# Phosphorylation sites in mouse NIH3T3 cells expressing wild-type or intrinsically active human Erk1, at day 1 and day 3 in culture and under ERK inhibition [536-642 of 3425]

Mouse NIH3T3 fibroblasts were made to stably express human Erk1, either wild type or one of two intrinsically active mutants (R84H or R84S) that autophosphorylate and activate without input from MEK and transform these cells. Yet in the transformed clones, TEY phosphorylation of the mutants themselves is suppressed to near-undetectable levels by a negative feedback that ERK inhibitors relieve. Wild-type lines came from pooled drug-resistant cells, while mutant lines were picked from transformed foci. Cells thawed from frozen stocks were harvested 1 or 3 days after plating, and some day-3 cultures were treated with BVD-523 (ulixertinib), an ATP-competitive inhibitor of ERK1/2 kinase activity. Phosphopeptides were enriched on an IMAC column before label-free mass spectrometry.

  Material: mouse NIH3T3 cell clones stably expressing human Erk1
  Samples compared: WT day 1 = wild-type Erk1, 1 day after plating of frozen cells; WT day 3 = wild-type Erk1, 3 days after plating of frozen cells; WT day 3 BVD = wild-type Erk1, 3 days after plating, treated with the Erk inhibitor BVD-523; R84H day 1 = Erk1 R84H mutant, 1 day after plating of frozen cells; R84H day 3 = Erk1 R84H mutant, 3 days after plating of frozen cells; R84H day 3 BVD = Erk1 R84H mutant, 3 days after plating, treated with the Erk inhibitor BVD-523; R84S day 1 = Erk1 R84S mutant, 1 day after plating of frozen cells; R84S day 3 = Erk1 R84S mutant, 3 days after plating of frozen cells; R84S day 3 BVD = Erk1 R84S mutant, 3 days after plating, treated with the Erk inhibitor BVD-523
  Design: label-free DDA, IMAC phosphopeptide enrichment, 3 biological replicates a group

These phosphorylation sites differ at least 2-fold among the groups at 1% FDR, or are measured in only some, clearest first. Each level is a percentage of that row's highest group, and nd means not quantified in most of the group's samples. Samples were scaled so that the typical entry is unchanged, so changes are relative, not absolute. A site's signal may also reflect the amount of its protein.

symbol	residue	accession	name	WT day 1	WT day 3	WT day 3 BVD	R84H day 1	R84H day 3	R84H day 3 BVD	R84S day 1	R84S day 3	R84S day 3 BVD
Vim	S42	P20152	Vimentin	76	15	nd	66	40	40	100	41	51
Atp13a1	S896	Q9EPE9	Endoplasmic reticulum transmembrane helix translocase	100	31	25	99	26	34	78	27	21
Rpl6	S21	P47911	Large ribosomal subunit protein eL6	14	41	58	26	89	72	19	100	59
Xrcc6	S518	P23475	X-ray repair cross-complementing protein 6	37	100	23	nd	28	nd	nd	24	13
Dock7	S182	Q8R1A4	Dedicator of cytokinesis protein 7	27	47	14	42	13	26	35	100	25
Nucks1	T179	Q80XU3	Nuclear ubiquitous casein and cyclin-dependent kinase substrate 1	100	18	22	68	32	39	81	38	40
Tmpo	T278	Q61029	Lamina-associated polypeptide 2, isoforms beta/delta/epsilon/gamma	100	29	18	77	19	20	90	42	18
Prrc2c	S102	Q3TLH4	Protein PRRC2C	73	100	24	36	33	13	73	56	19
Pimreg	S16	Q8BFY7	Protein PIMREG	93	25	15	100	nd	23	93	57	23
Ptpn2	S298	Q06180	Tyrosine-protein phosphatase non-receptor type 2	70	21	35	87	35	19	100	39	33
Insr	S1340	P15208	Insulin receptor	77	100	nd	nd	nd	nd	80	52	11
Anln	S653	Q8K298	Anillin	46	28	10	46	23	30	35	100	25
Prrc2c	T618	Q3TLH4	Protein PRRC2C	24	46	100	33	37	50	20	41	66
Ctr9	S1020	Q62018	RNA polymerase-associated protein CTR9 homolog	nd	24	56	nd	59	62	7	25	100
Top2a	S1211	Q01320	DNA topoisomerase 2-alpha	88	28	27	99	33	30	100	35	44
Smn1	T59	P97801	Survival motor neuron protein	67	17	nd	71	20	18	100	28	24
Tcof1	S613	O08784	Treacle protein	nd	13	100	nd	17	44	nd	7	62
Inpp5f	S936	Q8CDA1	Phosphatidylinositide phosphatase SAC2	100	49	19	79	24	23	83	37	24
Srrm2	S1457	Q8BTI8	Serine/arginine repetitive matrix protein 2	7	18	36	13	24	81	12	4	100
Abi1	S231	Q8CBW3	Abl interactor 1	84	93	nd	100	16	15	nd	74	13
Prune2	S593	Q52KR3	Protein prune homolog 2	10	nd	nd	nd	nd	nd	9	nd	100
Tns3	S752	Q5SSZ5	Tensin-3	nd	100	nd	41	13	11	85	62	nd
Capzb	S263	P47757	F-actin-capping protein subunit beta	47	63	15	83	12	nd	100	77	nd
Cep170	S463	Q6A065	Centrosomal protein of 170 kDa	40	46	18	100	18	11	54	nd	nd
Gigyf2	S161	Q6Y7W8	GRB10-interacting GYF protein 2	56	100	19	71	27	21	39	85	20
Map2k2	S226	Q63932	Dual specificity mitogen-activated protein kinase kinase 2	20	25	100	11	11	8	13	11	14
Ehbp1l1	S284	Q99MS7	EH domain-binding protein 1-like protein 1	64	7	70	67	87	100	81	71	82
Znf106	S878	O88466	Zinc finger protein 106	84	100	61	83	34	8	92	75	37
Foxs1	S138	Q61574	Forkhead box protein S1	13	100	nd	8	26	8	nd	29	9
Mrtfb	S66	P59759	Myocardin-related transcription factor B	39	79	nd	42	12	nd	75	100	nd
Camsap2	S1291	Q8C1B1	Calmodulin-regulated spectrin-associated protein 2	78	38	nd	79	nd	16	100	33	15
Dis3l2	S31	Q8CI75	DIS3-like exonuclease 2	100	nd	24	92	32	nd	88	22	17
Kpna2	S62	P52293	Importin subunit alpha-1	100	22	27	63	32	50	80	54	60
Cdca5	S222	Q9CPY3	Sororin	100	15	16	68	21	nd	76	32	33
Mprip	S364	P97434	Myosin phosphatase Rho-interacting protein	78	75	38	74	40	21	100	84	32
Adhfe1	S94 and/or S96	Q8R0N6	Hydroxyacid-oxoacid transhydrogenase, mitochondrial	49	22	41	100	12	nd	25	8	nd
Chd4	S78	Q6PDQ2	Chromodomain-helicase-DNA-binding protein 4	16	22	90	23	100	99	22	39	81
Nedd4	S309	P46935	E3 ubiquitin-protein ligase NEDD4	28	65	100	41	65	83	23	64	76
Osbpl11	S194	Q8CI95	Oxysterol-binding protein-related protein 11	88	100	74	72	58	16	86	83	33
Pum1	S710	Q80U78	Pumilio homolog 1	91	98	45	100	34	20	93	75	34
Cnnm4	S661	Q69ZF7	Metal transporter CNNM4	78	84	28	100	21	22	86	89	21
Camk2d	S280	Q6PHZ2	Calcium/calmodulin-dependent protein kinase type II subunit delta	15	18	72	15	56	76	11	25	100
Lnpep	S80	Q8C129	Leucyl-cystinyl aminopeptidase	66	100	nd	76	nd	17	72	63	24
Sntb2	S373	Q61235	Beta-2-syntrophin	100	30	nd	82	33	31	89	29	23
Sos1	S1082	Q62245	Son of sevenless homolog 1	45	57	29	63	54	20	63	100	25
Synrg	S576	Q5SV85	Synergin gamma	45	100	40	18	27	18	25	21	22
Fmn1	S842	Q05860	Formin-1	100	50	50	63	22	19	61	34	21
Mast2	S973	Q60592	Microtubule-associated serine/threonine-protein kinase 2	57	95	nd	100	26	37	68	99	19
Incenp	T215 and/or S218	Q9WU62	Inner centromere protein	79	21	17	50	27	20	100	45	23
Grb10	S455	Q60760	Growth factor receptor-bound protein 10	100	92	34	82	19	17	88	44	20
Elavl1	S202	P70372	ELAV-like protein 1	70	24	nd	100	nd	17	87	53	19
Rab10	T73	P61027	Ras-related protein Rab-10	nd	26	20	100	30	30	88	43	31
Tns2	Y483	Q8CGB6	Tensin-2	45	100	38	36	18	18	41	59	21
Ptk2	S910	P34152	Focal adhesion kinase 1	35	69	17	43	64	40	100	97	54
Ect2	T359	Q07139	Protein ECT2	98	16	22	78	32	33	100	35	45
Ap3d1	S825	O54774	AP-3 complex subunit delta-1	100	24	30	76	54	57	87	39	56
Eif5b	S187	Q05D44	Eukaryotic translation initiation factor 5B	11	36	63	29	54	69	27	44	100
Lcp1	T527 and/or T528	Q61233	Plastin-2	nd	nd	nd	100	nd	8	nd	27	8
Atxn2l	S304	Q7TQH0	Ataxin-2-like protein	77	26	20	100	31	39	74	42	40
Septin9	T49	Q80UG5	Septin-9	75	25	nd	91	nd	nd	100	15	nd
Zc3hav1	S804	Q3UPF5	Zinc finger CCCH-type antiviral protein 1	nd	nd	nd	92	nd	8	100	36	14
Inf2	S1226	Q0GNC1	Inverted formin-2	nd	nd	24	nd	40	100	4	12	31
Pakap	S964	O54931	PALM2-AKAP2 fusion protein	92	100	nd	64	13	14	71	38	16
Srsf7	S216	Q8BL97	Serine/arginine-rich splicing factor 7	30	35	100	5	83	100	35	34	82
Trmt10c	S85	Q3UFY8	tRNA methyltransferase 10 homolog C	nd	21	nd	30	73	100	28	26	78
Pdxdc1	S748	Q99K01	Pyridoxal-dependent decarboxylase domain-containing protein 1	100	21	22	64	30	42	84	35	51
Clasp2	S531	Q8BRT1	CLIP-associating protein 2	100	nd	nd	83	nd	nd	89	17	4
Cdca8	S228	Q8BHX3	Borealin	94	26	23	93	37	34	100	57	52
Lrrfip1	S302	Q3UZ39	Leucine-rich repeat flightless-interacting protein 1	69	95	27	30	45	33	89	100	72
Nucks1	S144	Q80XU3	Nuclear ubiquitous casein and cyclin-dependent kinase substrate 1	nd	nd	nd	nd	86	83	nd	11	100
Aak1	T389	Q3UHJ0	AP2-associated protein kinase 1	80	26	nd	100	nd	13	70	31	nd
Rps6	S236	P62754	Small ribosomal subunit protein eS6	92	100	29	73	29	16	83	62	22
Tcof1	S588	O08784	Treacle protein	10	12	100	nd	nd	38	5	6	58
Paf1	S456	Q8K2T8	RNA polymerase II-associated factor 1 homolog	19	26	84	nd	100	88	23	38	82
Limd2	S30	Q8BGB5	LIM domain-containing protein 2	30	29	nd	100	23	17	53	26	6
Agfg1	S181	Q8K2K6	Arf-GAP domain and FG repeat-containing protein 1	99	74	43	100	26	33	89	50	22
Rb1	T364	P13405	Retinoblastoma-associated protein	97	17	23	64	35	18	100	51	34
Micall2	S832	Q3TN34	MICAL-like protein 2	100	66	28	38	33	nd	58	49	18
Wdr44	S563	Q6NVE8	WD repeat-containing protein 44	30	52	71	24	55	100	19	50	80
Champ1	S441	Q8K327	Chromosome alignment-maintaining phosphoprotein 1	61	30	20	87	55	37	100	55	63
Arfgap3	S331	Q9D8S3	ADP-ribosylation factor GTPase-activating protein 3	100	59	43	44	18	31	59	28	18
Srsf9	S217	Q9D0B0	Serine/arginine-rich splicing factor 9	83	72	21	99	29	29	100	88	37
Trim32	S337	Q8CH72	E3 ubiquitin-protein ligase TRIM32	91	nd	nd	63	16	22	100	27	17
Zzef1	S1538	Q5SSH7	Zinc finger ZZ-type and EF-hand domain-containing protein 1	29	51	100	33	52	70	19	45	67
Spp1	S290	P10923	Osteopontin	15	20	7	21	100	91	25	50	nd
Numa1	S1974	E9Q7G0	Nuclear mitotic apparatus protein 1	73	100	nd	71	nd	13	59	46	13
Map1a	S2226	Q9QYR6	Microtubule-associated protein 1A	18	24	92	14	47	100	24	23	99
Mcph1	T126	Q7TT79	Microcephalin	75	15	nd	93	nd	nd	100	19	nd
Gtse1	S68	Q8R080	G2 and S phase-expressed protein 1	78	15	9	100	nd	nd	76	14	nd
Osbpl11	S179	Q8CI95	Oxysterol-binding protein-related protein 11	31	100	15	74	11	20	91	46	26
Stk10	T950	O55098	Serine/threonine-protein kinase 10	100	85	71	30	23	23	36	35	23
Errfi1	S251	Q99JZ7	ERBB receptor feedback inhibitor 1	31	100	19	58	54	28	61	89	20
Nolc1	S689	E9Q5C9	Nucleolar and coiled-body phosphoprotein 1	84	64	25	100	nd	29	97	53	17
Frmd6	S542	Q8C0V9	FERM domain-containing protein 6	68	100	35	73	32	30	89	55	18
Pxn	S83	Q8VI36	Paxillin	nd	nd	nd	94	13	9	100	62	nd
Nav3	S1248	Q80TN7	Neuron navigator 3	60	28	nd	100	29	29	74	40	20
Brca1	S686	P48754	Breast cancer type 1 susceptibility protein homolog	100	43	39	75	29	22	85	50	24
Ptpn12	S448	P35831	Tyrosine-protein phosphatase non-receptor type 12	78	48	nd	100	nd	17	84	73	15
Kif20a	S876	P97329	Kinesin-like protein KIF20A	100	18	nd	61	13	9	nd	nd	15
Ripor1	S22	Q68FE6	Rho family-interacting cell polarization regulator 1	76	100	30	nd	16	17	66	49	15
Fam114a1	S262	Q9D281	Protein Noxp20	78	100	nd	66	26	20	64	72	15
Tor1aip1	S140	Q921T2	Torsin-1A-interacting protein 1	100	19	15	73	30	28	82	36	19
Irs1	S307	P35569	Insulin receptor substrate 1	nd	83	32	100	22	17	nd	40	10
Prrc2c	S1222	Q3TLH4	Protein PRRC2C	17	14	100	20	88	100	6	47	78
Gigyf2	S140	Q6Y7W8	GRB10-interacting GYF protein 2	70	81	nd	82	14	16	100	88	nd
Lrrfip1	S547	Q3UZ39	Leucine-rich repeat flightless-interacting protein 1	100	19	25	95	44	46	100	53	42
Nedd4l	S508	Q8CFI0	E3 ubiquitin-protein ligase NEDD4-like	59	14	7	100	nd	8	78	43	24